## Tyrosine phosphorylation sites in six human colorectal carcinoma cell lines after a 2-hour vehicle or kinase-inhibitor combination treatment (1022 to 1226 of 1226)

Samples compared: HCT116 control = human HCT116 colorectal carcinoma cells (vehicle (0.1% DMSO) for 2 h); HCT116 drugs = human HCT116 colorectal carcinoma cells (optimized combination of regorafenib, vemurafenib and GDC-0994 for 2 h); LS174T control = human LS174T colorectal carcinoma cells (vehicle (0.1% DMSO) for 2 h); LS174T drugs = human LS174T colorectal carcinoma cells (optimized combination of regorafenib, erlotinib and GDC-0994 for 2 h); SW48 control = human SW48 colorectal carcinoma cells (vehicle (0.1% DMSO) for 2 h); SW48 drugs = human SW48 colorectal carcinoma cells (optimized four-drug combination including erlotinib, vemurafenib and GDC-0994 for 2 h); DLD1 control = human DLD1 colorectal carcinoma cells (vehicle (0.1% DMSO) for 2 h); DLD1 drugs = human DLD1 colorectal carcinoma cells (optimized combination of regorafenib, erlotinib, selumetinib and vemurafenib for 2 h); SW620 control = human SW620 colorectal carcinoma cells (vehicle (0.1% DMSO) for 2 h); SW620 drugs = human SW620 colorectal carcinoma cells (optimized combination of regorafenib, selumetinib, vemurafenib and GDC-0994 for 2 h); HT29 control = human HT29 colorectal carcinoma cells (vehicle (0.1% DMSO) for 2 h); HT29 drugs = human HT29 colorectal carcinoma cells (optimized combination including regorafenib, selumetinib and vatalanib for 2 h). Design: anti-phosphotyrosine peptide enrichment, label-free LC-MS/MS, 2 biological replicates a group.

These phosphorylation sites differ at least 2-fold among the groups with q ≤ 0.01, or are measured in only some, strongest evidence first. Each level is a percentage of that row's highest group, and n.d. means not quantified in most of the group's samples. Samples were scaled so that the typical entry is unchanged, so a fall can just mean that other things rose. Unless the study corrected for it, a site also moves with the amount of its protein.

Gene	Residue	Accession	Protein name	HCT116 control	HCT116 drugs	LS174T control	LS174T drugs	SW48 control	SW48 drugs	DLD1 control	DLD1 drugs	SW620 control	SW620 drugs	HT29 control	HT29 drugs
HNRNPH1	Y276	P31943	Heterogeneous nuclear ribonucleoprotein H	75	100	67	92	27	32	82	100	30	69	23	27
RAB8B/RAB8A	Y5	Q92930	Ras-related protein Rab-8B	59	47	100	72	67	75	80	75	35	36	34	24
PIN4	Y122	Q9Y237	Peptidyl-prolyl cis-trans isomerase NIMA-interacting 4	27	20	38	46	32	36	69	84	56	100	51	62
RPSA	Y139	P08865	Small ribosomal subunit protein uS2	54	85	30	36	74	100	24	38	29	33	29	17
UMPS	Y37	P11172	Uridine 5'-monophosphate synthase	100	95	22	24	77	82	37	47	n.d.	42	93	87
HSP90B1	Y359	P14625	Endoplasmin	100	99	n.d.	18	n.d.	n.d.	n.d.	n.d.	n.d.	n.d.	n.d.	n.d.
VPS35	Y791	Q96QK1	Vacuolar protein sorting-associated protein 35	35	31	24	39	75	59	32	25	83	100	n.d.	n.d.
DRG2	Y332	P55039	Developmentally-regulated GTP-binding protein 2	n.d.	n.d.	n.d.	n.d.	n.d.	n.d.	100	95	n.d.	16	n.d.	n.d.
INSR/IGF1R	Y1185	P06213	Insulin receptor	33	37	76	69	39	46	23	16	20	28	89	100
FAM83B	Y433	Q5T0W9	Protein FAM83B	n.d.	n.d.	94	100	n.d.	n.d.	n.d.	n.d.	n.d.	n.d.	18	n.d.
LMO7	Y1667	Q8WWI1	LIM domain only protein 7	n.d.	n.d.	44	41	81	75	16	n.d.	100	88	n.d.	54
HNRNPA2B1	Y262	P22626	Heterogeneous nuclear ribonucleoproteins A2/B1	62	73	78	64	84	77	54	53	69	100	34	23
CFL1/CFL2	Y85	P23528	Cofilin-1	30	30	41	48	21	20	35	26	100	51	52	41
PPA1	Y193	Q15181	Inorganic pyrophosphatase	65	59	20	20	71	100	50	58	40	50	61	65
RPL6	Y282	Q02878	Large ribosomal subunit protein eL6	94	100	29	29	63	72	33	37	31	34	37	36
CTNND1	Y193	O60716	Catenin delta-1	27	32	n.d.	n.d.	n.d.	n.d.	73	100	20	17	67	91
HNRNPH1/HNRNPH2	Y266	P31943	Heterogeneous nuclear ribonucleoprotein H	60	100	45	46	38	27	74	47	80	76	18	22
RASAL2	Y786	Q9UJF2	Ras GTPase-activating protein nGAP	23	17	18	23	n.d.	26	29	38	n.d.	n.d.	100	76
RPL18A	Y63	Q02543	Large ribosomal subunit protein eL20	99	100	54	51	38	42	45	44	46	39	37	39
PAPSS2	Y20	O95340	Bifunctional 3'-phosphoadenosine 5'-phosphosulfate synthase 2	50	76	85	100	n.d.	n.d.	43	34	n.d.	n.d.	26	24
ANXA3	Y300	P12429	Annexin A3	37	38	22	20	35	100	n.d.	38	n.d.	76	35	31
SRC	Y187	P12931	Proto-oncogene tyrosine-protein kinase Src	33	31	45	53	81	93	30	37	23	27	99	100
MDH2	Y56	P40926	Malate dehydrogenase, mitochondrial	n.d.	63	n.d.	32	100	81	35	44	30	45	24	22
ITCH	Y420	Q96J02	E3 ubiquitin-protein ligase Itchy homolog	41	29	45	54	80	91	52	60	100	100	67	74
LAMTOR1	Y138	Q6IAA8	Ragulator complex protein LAMTOR1	37	35	61	n.d.	n.d.	n.d.	n.d.	n.d.	79	100	n.d.	21
CRIM1	Y1033	Q9NZV1	Cysteine-rich motor neuron 1 protein	24	27	100	73	16	30	58	55	n.d.	n.d.	92	68
FASN	Y2269	P49327	Fatty acid synthase	98	100	65	61	48	64	25	28	34	44	65	68
CTTN	Y421	Q14247	Src substrate cortactin	70	76	56	62	34	41	91	95	100	64	30	44
TPP2	Y118	P29144	Tripeptidyl-peptidase 2	30	24	100	90	n.d.	88	74	82	72	80	57	48
CDC5L	Y459	Q99459	Cell division cycle 5-like protein	n.d.	n.d.	22	28	31	n.d.	26	30	40	100	22	24
PSMA7/PSMA8	Y153	O14818	Proteasome subunit alpha type-7	30	19	79	100	34	49	48	69	69	67	49	33
TJP2	Y1118	Q9UDY2	Tight junction protein 2	44	43	31	29	34	34	100	85	69	36	46	42
COPA	Y249	P53621	Coatomer subunit alpha	86	100	n.d.	33	n.d.	74	24	38	n.d.	38	n.d.	41
VDAC2	Y78	P45880	Non-selective voltage-gated ion channel VDAC2	100	94	71	62	62	79	19	52	32	45	20	23
RPL7A	Y181	P62424	Large ribosomal subunit protein eL8	74	100	69	83	38	47	75	87	25	54	n.d.	53
HNRNPU	Y266	Q00839	Heterogeneous nuclear ribonucleoprotein U	n.d.	100	38	n.d.	63	59	36	30	n.d.	n.d.	23	19
CCT8	Y436	P50990	T-complex protein 1 subunit theta	100	93	37	n.d.	n.d.	n.d.	17	n.d.	n.d.	n.d.	n.d.	n.d.
FUBP3	Y53	Q96I24	Far upstream element-binding protein 3	63	100	29	33	63	59	52	55	56	90	49	34
FLNB	Y2502	O75369	Filamin-B	26	28	97	88	44	21	49	46	27	24	29	100
MID2	Y81	Q9UJV3	Probable E3 ubiquitin-protein ligase MID2	n.d.	n.d.	n.d.	n.d.	n.d.	n.d.	100	79	20	n.d.	n.d.	n.d.
FRS2	Y306	Q8WU20	Fibroblast growth factor receptor substrate 2	32	38	37	44	18	23	32	36	18	21	73	100
ENO1	Y189	P06733	Alpha-enolase	93	100	n.d.	45	22	29	61	51	65	51	46	30
DDX1	Y96	Q92499	ATP-dependent RNA helicase DDX1	n.d.	n.d.	92	100	67	n.d.	n.d.	100	n.d.	21	n.d.	n.d.
ZNF326	Y74	Q5BKZ1	DBIRD complex subunit ZNF326	68	99	35	41	n.d.	28	100	90	62	71	24	19
CCDC14	Y724	Q49A88	Coiled-coil domain-containing protein 14	100	n.d.	19	23	93	66	19	19	29	27	n.d.	19
GADD45GIP1	Y166	Q8TAE8	Large ribosomal subunit protein mL64	96	82	37	37	86	100	30	37	25	32	n.d.	n.d.
LMNB2	Y319	Q03252	Lamin-B2	100	100	40	39	76	94	33	42	31	31	40	58
SEPTIN2	Y17	Q15019	Septin-2	38	33	n.d.	33	38	27	29	27	18	18	55	100
PAG1	Y181	Q9NWQ8	Phosphoprotein associated with glycosphingolipid-enriched microdomains 1	n.d.	n.d.	100	99	43	23	76	n.d.	22	36	19	n.d.
EEF1A1/EEF1A1P5/EEF1A2	Y254	P68104	Elongation factor 1-alpha 1	n.d.	n.d.	n.d.	n.d.	n.d.	n.d.	n.d.	n.d.	100	33	19	18
USP6NL	Y814	Q92738	USP6 N-terminal-like protein	n.d.	n.d.	22	19	n.d.	34	61	100	22	19	19	34
HNRNPA3	Y364	P51991	Heterogeneous nuclear ribonucleoprotein A3	67	100	53	54	38	39	56	52	30	28	18	24
PARD6B	Y101	Q9BYG5	Partitioning defective 6 homolog beta	32	26	45	50	67	53	71	84	30	38	90	100
SLC4A1AP	Y666	Q9BWU0	Kanadaptin	40	34	38	n.d.	30	51	19	23	n.d.	100	39	39
PRAG1	S263	Q86YV5	Inactive tyrosine-protein kinase PRAG1	32	26	59	43	46	52	50	55	100	84	97	79
TPI1	Y209	P60174	Triosephosphate isomerase	71	90	60	60	42	47	30	36	94	100	38	49
TOM1L1	Y11	O75674	TOM1-like protein 1	36	27	100	94	83	99	95	75	80	85	57	62
VTI1B	Y112	Q9UEU0	Vesicle transport through interaction with t-SNAREs homolog 1B	n.d.	n.d.	19	23	47	64	22	30	69	100	56	54
STEAP1	Y27	Q9UHE8	STEAP1 protein	55	44	27	21	36	28	n.d.	n.d.	63	100	42	46
DCBLD2	Y565	Q96PD2	Discoidin, CUB and LCCL domain-containing protein 2	99	89	22	24	n.d.	n.d.	n.d.	n.d.	100	76	35	45
MINK1	S701	Q8N4C8	Misshapen-like kinase 1	21	21	100	97	n.d.	51	n.d.	n.d.	n.d.	n.d.	n.d.	n.d.
ARHGAP32	Y1702	A7KAX9	Rho GTPase-activating protein 32	n.d.	n.d.	49	50	44	63	83	94	40	27	94	100
NIP7	Y109	Q9Y221	60S ribosome subunit biogenesis protein NIP7 homolog	100	84	28	21	24	46	28	32	41	37	29	22
MTHFS	Y83	P49914	5-formyltetrahydrofolate cyclo-ligase	100	91	29	41	60	90	58	84	21	48	76	84
PSMB4	Y223	P28070	Proteasome subunit beta type-4	28	36	75	68	36	67	88	100	26	36	25	54
LGALS1	Y105	P09382	Galectin-1	73	100	n.d.	n.d.	n.d.	n.d.	n.d.	n.d.	24	36	n.d.	n.d.
ANXA2	Y188	P07355	Annexin A2	36	36	27	25	99	100	55	36	n.d.	n.d.	83	92
HNRNPA0	Y180	Q13151	Heterogeneous nuclear ribonucleoprotein A0	32	37	59	79	60	23	77	30	100	71	19	20
ILF3	Y22	Q12906	Interleukin enhancer-binding factor 3	100	80	38	48	65	72	37	38	35	52	27	29
NUMA1	Y1865	Q14980	Nuclear mitotic apparatus protein 1	38	33	62	74	100	100	44	44	62	76	19	n.d.
NAPG	Y307	Q99747	Gamma-soluble NSF attachment protein	23	23	n.d.	56	n.d.	n.d.	39	52	51	100	34	n.d.
ARHGAP39	Y448	Q9C0H5	Rho GTPase-activating protein 39	31	25	97	100	26	25	20	22	23	21	34	32
NECTIN4	Y445	Q96NY8	Nectin-4	n.d.	n.d.	100	94	19	n.d.	n.d.	n.d.	n.d.	n.d.	n.d.	n.d.
CTTN	Y446	Q14247	Src substrate cortactin	47	29	90	100	89	82	76	67	72	77	69	63
YES1/FYN	Y223	P07947	Tyrosine-protein kinase Yes	39	43	63	61	61	37	28	36	100	89	25	39
DYRK1A	Y145	Q13627	Dual specificity tyrosine-phosphorylation-regulated kinase 1A	76	85	100	75	70	79	35	31	59	56	41	36
HSP90B1	Y678	P14625	Endoplasmin	90	96	21	27	100	75	n.d.	n.d.	20	26	28	36
IRS1	Y941	P35568	Insulin receptor substrate 1	n.d.	n.d.	n.d.	n.d.	34	n.d.	24	31	n.d.	n.d.	100	85
NAP1L1/NAP1L4	Y96	P55209	Nucleosome assembly protein 1-like 1	96	100	26	26	27	30	36	32	37	36	24	36
KLF5	Y377	Q13887	Krueppel-like factor 5	n.d.	n.d.	98	100	38	36	33	26	24	24	38	34
G3BP1	Y56	Q13283	Ras GTPase-activating protein-binding protein 1	100	95	79	83	31	38	51	50	92	76	48	52
PLEC	Y4611	Q15149	Plectin	49	n.d.	52	51	69	71	74	78	27	26	66	100
YES1/FYN/SRC	Y446	P07947	Tyrosine-protein kinase Yes	66	100	64	61	32	45	31	49	73	65	52	58
ELP4	Y147	Q96EB1	Elongator complex protein 4	24	32	46	45	34	23	39	36	100	74	25	21
VDAC1	Y22	P21796	Non-selective voltage-gated ion channel VDAC1	53	63	66	63	26	38	80	100	25	37	n.d.	n.d.
POF1B	Y84	Q8WVV4	Protein POF1B	n.d.	n.d.	n.d.	n.d.	26	47	22	50	67	77	100	48
PKM	Y148	P14618	Pyruvate kinase PKM	49	46	20	23	100	100	45	57	29	50	52	69
PTPN6	Y536	P29350	Tyrosine-protein phosphatase non-receptor type 6	74	65	92	97	21	22	42	49	65	68	53	100
NECTIN3	Y511	Q9NQS3	Nectin-3	58	25	100	98	29	50	n.d.	n.d.	n.d.	n.d.	57	48
TUBA1B/TUBA4A/TUBA1A/…	Y272	P68363	Tubulin alpha-1B chain	29	26	22	28	25	n.d.	64	51	62	52	69	100
DSG2	Y979	Q14126	Desmoglein-2	40	28	81	100	72	66	42	44	26	33	37	34
ERBIN	Y884	Q96RT1	Erbin	38	21	28	24	61	100	58	46	66	35	49	41
HSPA4	Y626	P34932	Heat shock 70 kDa protein 4	44	23	34	41	29	44	35	35	53	100	48	32
TJP3	Y364	O95049	Tight junction protein ZO-3	37	27	45	57	n.d.	n.d.	92	100	n.d.	n.d.	31	26
KLC1	Y449	Q07866	Kinesin light chain 1	35	43	53	54	52	49	100	91	71	53	25	28
LDHB	Y240	P07195	L-lactate dehydrogenase B chain	100	71	47	55	21	26	28	31	26	41	28	27
NEDD9	Y106	Q14511	Enhancer of filamentation 1	n.d.	n.d.	33	53	n.d.	n.d.	83	n.d.	21	26	100	86
NELFE	Y133	P18615	Negative elongation factor E	74	100	37	41	39	41	34	n.d.	n.d.	23	n.d.	n.d.
ADAM9	Y815	Q13443	Disintegrin and metalloproteinase domain-containing protein 9	60	23	40	30	20	n.d.	72	68	54	37	100	n.d.
CSTB	Y97	P04080	Cystatin-B	60	56	100	82	56	71	36	39	n.d.	n.d.	27	30
TMEM200A	Y164	Q86VY9	Transmembrane protein 200A	n.d.	n.d.	30	32	n.d.	n.d.	94	100	n.d.	n.d.	n.d.	n.d.
SLC38A2	S39	Q96QD8	Sodium-coupled neutral amino acid symporter 2	36	44	23	21	57	100	n.d.	n.d.	65	78	44	n.d.
SCAMP3	Y83	O14828	Secretory carrier-associated membrane protein 3	38	34	79	63	81	73	48	46	100	87	100	79
CRACR2A	Y141	Q9BSW2	EF-hand calcium-binding domain-containing protein 4B	n.d.	n.d.	n.d.	n.d.	48	47	n.d.	n.d.	100	87	24	32
RPL8	Y133	P62917	Large ribosomal subunit protein uL2	74	100	39	41	66	37	26	22	35	29	33	34
ACTN4	Y693	O43707	Alpha-actinin-4	57	61	24	30	64	100	n.d.	n.d.	21	33	43	34
RAB11FIP5	Y344	Q9BXF6	Rab11 family-interacting protein 5	21	36	78	88	100	74	74	81	56	34	39	53
FAM83H	Y458	Q6ZRV2	Protein FAM83H	n.d.	n.d.	90	100	22	n.d.	38	n.d.	n.d.	n.d.	n.d.	n.d.
WDR18	Y61	Q9BV38	WD repeat-containing protein 18	47	46	56	55	79	100	34	38	30	38	43	38
SNRNP200	Y11	O75643	U5 small nuclear ribonucleoprotein 200 kDa helicase	49	52	n.d.	n.d.	23	35	65	43	86	100	43	27
THRAP3	Y228	Q9Y2W1	Thyroid hormone receptor-associated protein 3	89	100	68	70	61	53	99	52	86	60	27	29
CLDN2	S219	P57739	Claudin-2	n.d.	n.d.	n.d.	n.d.	n.d.	n.d.	52	100	n.d.	n.d.	26	27
DSG2	Y882	Q14126	Desmoglein-2	46	26	79	100	50	27	48	48	33	40	36	33
RPLP0/RPLP0P6	Y24	P05388	Large ribosomal subunit protein uL10	49	52	97	100	57	73	66	72	34	40	71	66
STAM	Y198	Q92783	Signal transducing adapter molecule 1	47	52	100	54	32	35	67	42	75	39	64	33
HARS1	Y115	P12081	Histidine--tRNA ligase, cytoplasmic	82	100	33	39	39	39	24	30	66	76	41	30
TRAF4	Y6	Q9BUZ4	TNF receptor-associated factor 4	n.d.	n.d.	42	44	32	43	85	100	26	29	44	41
FES	Y713	P07332	Tyrosine-protein kinase Fes/Fps	22	28	87	100	n.d.	n.d.	n.d.	n.d.	n.d.	n.d.	n.d.	n.d.
ELAVL1	Y200	Q15717	ELAV-like protein 1	100	86	54	64	53	52	49	30	55	52	32	24
NCK2	Y251	O43639	Cytoplasmic protein NCK2	35	n.d.	100	59	38	93	n.d.	n.d.	28	n.d.	n.d.	n.d.
GAB2	Y266	Q9UQC2	GRB2-associated-binding protein 2	n.d.	n.d.	31	31	22	44	80	87	100	93	45	97
HNRNPR	Y376	O43390	Heterogeneous nuclear ribonucleoprotein R	n.d.	45	52	47	78	96	31	26	86	100	53	42
CAPRIN1	Y636	Q14444	Caprin-1	55	57	56	52	37	26	100	84	25	27	32	n.d.
EPHB3	Y754	P54753	Ephrin type-B receptor 3	n.d.	n.d.	93	100	30	n.d.	n.d.	n.d.	28	46	n.d.	n.d.
AKAP11	Y424	Q9UKA4	A-kinase anchor protein 11	75	100	n.d.	n.d.	n.d.	n.d.	n.d.	n.d.	23	n.d.	n.d.	n.d.
ACTN1	Y193	P12814	Alpha-actinin-1	49	30	46	42	49	26	86	66	33	27	100	84
HNRNPR	Y434	O43390	Heterogeneous nuclear ribonucleoprotein R	44	51	38	44	70	52	37	35	100	100	30	44
TRIM28	Y517	Q13263	Transcription intermediary factor 1-beta	48	42	24	n.d.	31	n.d.	24	n.d.	61	100	n.d.	n.d.
CYP2E1	Y71	P05181	Cytochrome P450 2E1	66	100	26	27	23	n.d.	n.d.	n.d.	n.d.	n.d.	n.d.	n.d.
ABL1/ABL2	Y264	P00519	Tyrosine-protein kinase ABL1	100	80	34	35	29	n.d.	59	56	31	n.d.	n.d.	n.d.
ATXN2L	Y349	Q8WWM7	Ataxin-2-like protein	n.d.	62	47	47	74	37	69	74	100	67	27	29
SLC25A6/SLC25A4	Y191	P12236	ADP/ATP translocase 3	80	89	32	26	40	67	80	100	52	64	44	55
CLTC	Y430	Q00610	Clathrin heavy chain 1	93	81	n.d.	n.d.	35	39	25	n.d.	76	100	n.d.	32
ALDOA	Y3	P04075	Fructose-bisphosphate aldolase A	100	97	64	61	64	54	74	81	32	29	66	76
CRYBG2	Y1637	Q8N1P7	Beta/gamma crystallin domain-containing protein 2	n.d.	n.d.	n.d.	n.d.	n.d.	n.d.	100	96	n.d.	n.d.	25	28
SHMT1	Y34	P34896	Serine hydroxymethyltransferase, cytosolic	41	26	92	100	59	67	56	61	38	62	48	33
EPHA2	Y930	P29317	Ephrin type-A receptor 2	56	25	32	n.d.	49	n.d.	31	27	37	44	100	n.d.
ATP2B1	Y57	P20020	Plasma membrane calcium-transporting ATPase 1	59	56	47	46	40	n.d.	75	100	27	n.d.	91	92
EIF4A1/EIF4A2	Y250	P60842	Eukaryotic initiation factor 4A-I	100	93	39	35	76	60	33	31	30	33	31	28
NPM1	S125	P06748	Nucleophosmin	53	51	35	29	42	56	100	85	45	45	56	56
GSDMD	Y158	P57764	Gasdermin-D	82	82	91	100	38	43	34	46	33	31	34	31
SHROOM2	Y210	Q13796	Protein Shroom2	n.d.	n.d.	n.d.	n.d.	n.d.	n.d.	100	82	37	24	n.d.	n.d.
BCAR3	Y42	O75815	Breast cancer anti-estrogen resistance protein 3	53	50	n.d.	n.d.	30	51	35	47	34	27	64	100
SPRY1	Y89	O43609	Protein sprouty homolog 1	n.d.	n.d.	n.d.	26	n.d.	n.d.	32	n.d.	100	89	71	48
CSRP1	Y71	P21291	Cysteine and glycine-rich protein 1	57	66	64	52	56	47	95	100	35	29	63	49
EPHA2	Y628	P29317	Ephrin type-A receptor 2	48	40	28	33	80	97	66	97	43	58	100	98
KIRREL1	Y622	Q96J84	Kin of IRRE-like protein 1	n.d.	47	40	42	n.d.	n.d.	37	47	50	36	100	92
PACS1	Y251	Q6VY07	Phosphofurin acidic cluster sorting protein 1	51	46	45	44	100	89	29	31	82	57	30	44
TYRO3	Y849	Q06418	Tyrosine-protein kinase receptor TYRO3	100	98	37	41	40	53	43	53	35	44	43	35
KIRREL1	Y724	Q96J84	Kin of IRRE-like protein 1	59	30	41	43	n.d.	n.d.	38	30	73	50	100	75
RPS8	Y117	P62241	Small ribosomal subunit protein eS8	100	87	36	40	40	46	47	32	60	37	49	36
GIT2	Y484	Q14161	ARF GTPase-activating protein GIT2	48	43	68	67	43	38	100	90	49	30	28	42
FAM83B	S388 and/or Y399	Q5T0W9	Protein FAM83B	n.d.	n.d.	95	100	56	68	37	30	n.d.	n.d.	39	44
DLG1	Y760	Q12959	Disks large homolog 1	26	36	33	35	86	100	29	36	48	52	51	64
AFDN	Y1692	P55196	Afadin	n.d.	n.d.	100	n.d.	39	70	53	37	63	29	38	25
CLASP1	Y697	Q7Z460	CLIP-associating protein 1	42	46	73	100	35	37	31	45	55	63	61	89
SEPTIN7	Y30	Q16181	Septin-7	75	77	49	54	82	100	36	50	34	49	48	49
NCL	Y463	P19338	Nucleolin	71	72	38	44	28	n.d.	55	43	100	84	66	70
EIF1/EIF1B	Y79	P41567	Eukaryotic translation initiation factor 1	100	67	74	82	76	75	44	28	62	64	57	49
PABPC4	Y364	Q13310	Polyadenylate-binding protein 4	100	93	58	53	39	42	42	41	68	56	43	41
TJP2	Y506	Q9UDY2	Tight junction protein 2	27	28	61	49	74	50	100	96	81	50	72	98
UACA	Y723	Q9BZF9	Uveal autoantigen with coiled-coil domains and ankyrin repeats	39	n.d.	48	48	44	28	100	86	42	45	31	33
ATP13A1	Y179	Q9HD20	Endoplasmic reticulum transmembrane helix translocase	39	62	97	71	n.d.	43	79	100	31	68	33	42
RHOT1	Y465	Q8IXI2	Mitochondrial Rho GTPase 1	88	96	68	57	n.d.	37	n.d.	100	29	43	n.d.	n.d.
PHPT1	Y125	Q9NRX4	14 kDa phosphohistidine phosphatase	100	88	37	27	89	84	53	36	40	45	57	n.d.
PLCG1	Y1253	P19174	1-phosphatidylinositol 4,5-bisphosphate phosphodiesterase gamma-1	31	27	45	36	85	72	68	64	100	76	34	46
EIF4A3/EIF4A1/EIF4A2	Y56	P38919	Eukaryotic initiation factor 4A-III	71	100	45	41	50	56	35	38	37	37	43	47
CALM3/CALM2/CALM1	Y100	P0DP25	Calmodulin-3	37	32	53	41	58	46	100	73	39	33	50	42
KRT8	Y204	P05787	Keratin, type II cytoskeletal 8	47	50	55	60	62	71	27	43	41	87	86	100
NUP35	Y300	Q8NFH5	Nucleoporin NUP35	48	65	60	70	65	57	36	34	85	100	33	44
SCAMP3	Y35	O14828	Secretory carrier-associated membrane protein 3	100	52	41	37	59	43	58	60	65	62	96	88
PPHLN1	Y112	Q8NEY8	Periphilin-1	88	100	60	52	55	63	32	41	32	30	n.d.	n.d.
KIT	Y609	P10721	Mast/stem cell growth factor receptor Kit	n.d.	n.d.	100	62	n.d.	n.d.	49	28	n.d.	n.d.	n.d.	n.d.
UBL5	Y48	Q9BZL1	Ubiquitin-like protein 5	92	75	43	50	n.d.	32	100	n.d.	34	48	n.d.	46
RAB2B	Y3	Q8WUD1	Ras-related protein Rab-2B	95	89	100	89	83	92	44	45	33	35	n.d.	n.d.
PIK3AP1	Y694	Q6ZUJ8	Phosphoinositide 3-kinase adapter protein 1	73	41	97	100	n.d.	n.d.	n.d.	n.d.	n.d.	32	n.d.	n.d.
H2BC13/H2BC14/H2BC15/…	Y43	Q99880	Histone H2B type 1-L	97	100	45	54	43	38	29	35	36	60	38	48
DOK1	Y315	Q99704	Docking protein 1	n.d.	n.d.	46	34	42	100	n.d.	n.d.	62	46	n.d.	32
RNPS1	Y205	Q15287	RNA-binding protein with serine-rich domain 1	93	100	40	42	82	93	63	63	55	62	60	51
PABPC1/PABPC3	Y364	P11940	Polyadenylate-binding protein 1	100	74	71	69	40	43	71	64	69	74	50	45
GIT1	Y598	Q9Y2X7	ARF GTPase-activating protein GIT1	70	100	67	71	34	57	78	74	48	58	44	55
DHX15	Y13	O43143	ATP-dependent RNA helicase DHX15	45	59	88	80	59	44	95	78	87	100	51	40
NCL	Y462	P19338	Nucleolin	92	100	44	37	99	99	57	53	64	68	76	64
ADGRL1	Y1385	O94910	Adhesion G protein-coupled receptor L1	36	42	62	66	61	100	30	32	74	49	41	57
PIK3R1	Y580	P27986	Phosphatidylinositol 3-kinase regulatory subunit alpha	46	39	85	100	34	38	48	64	47	74	100	97
PTPRK/PTPRM	Y916	Q15262	Receptor-type tyrosine-protein phosphatase kappa	47	42	88	79	36	40	100	100	60	56	88	85
ATG3	Y18	Q9NT62	Ubiquitin-like-conjugating enzyme ATG3	49	50	40	54	46	44	35	35	51	84	98	100
ACTB/ACTG1	Y198	P60709	Actin, cytoplasmic 1	75	96	48	44	100	83	35	35	57	51	51	72
FGD5	Y820	Q6ZNL6	FYVE, RhoGEF and PH domain-containing protein 5	n.d.	n.d.	n.d.	n.d.	n.d.	n.d.	n.d.	n.d.	100	33	n.d.	n.d.
SRSF3	Y32	P84103	Serine/arginine-rich splicing factor 3	100	100	42	43	73	84	45	55	57	67	57	62
PTBP1	Y456	P26599	Polypyrimidine tract-binding protein 1	56	67	100	92	81	66	59	35	n.d.	n.d.	n.d.	n.d.
PRP4K	Y849	Q13523	Serine/threonine-protein kinase PRP4 homolog	74	85	38	43	67	94	39	44	76	100	85	83
DBNL	Y162	Q9UJU6	Drebrin-like protein	48	45	77	85	100	79	82	79	97	60	42	42
BROX	Y331	Q5VW32	BRO1 domain-containing protein BROX	n.d.	n.d.	81	n.d.	55	100	34	45	72	85	40	41
EIF4G1	Y596	Q04637	Eukaryotic translation initiation factor 4 gamma 1	82	80	100	79	85	45	51	44	56	45	59	42
CDK5	Y15	Q00535	Cyclin-dependent kinase 5	61	41	74	55	97	100	75	71	42	35	66	42
DHX9	Y132	Q08211	ATP-dependent RNA helicase A	73	100	75	65	88	69	59	51	63	63	43	37
WDR1	Y238	O75083	WD repeat-containing protein 1	72	70	52	55	79	100	38	44	46	48	39	43
Q6ZSR9	Y28	Q6ZSR9	Uncharacterized protein FLJ45252	n.d.	n.d.	83	60	52	n.d.	100	99	42	58	n.d.	38
HNRNPU	Y257	Q00839	Heterogeneous nuclear ribonucleoprotein U	39	45	61	54	69	52	54	52	87	100	44	43
SRSF7	Y33	Q16629	Serine/arginine-rich splicing factor 7	94	100	50	44	84	96	51	61	72	82	64	64
DDX3X/DDX3Y	Y266	O00571	ATP-dependent RNA helicase DDX3X	68	66	89	100	47	69	44	56	48	63	47	45
HSPE1	Y88	P61604	10 kDa heat shock protein, mitochondrial	79	80	87	100	39	49	54	76	50	49	70	61
SLC12A7	Y92	Q9Y666	Solute carrier family 12 member 7	n.d.	n.d.	n.d.	n.d.	n.d.	n.d.	n.d.	n.d.	100	88	43	53
ACTR3	Y231	P61158	Actin-related protein 3	75	81	57	52	100	96	43	49	67	83	64	66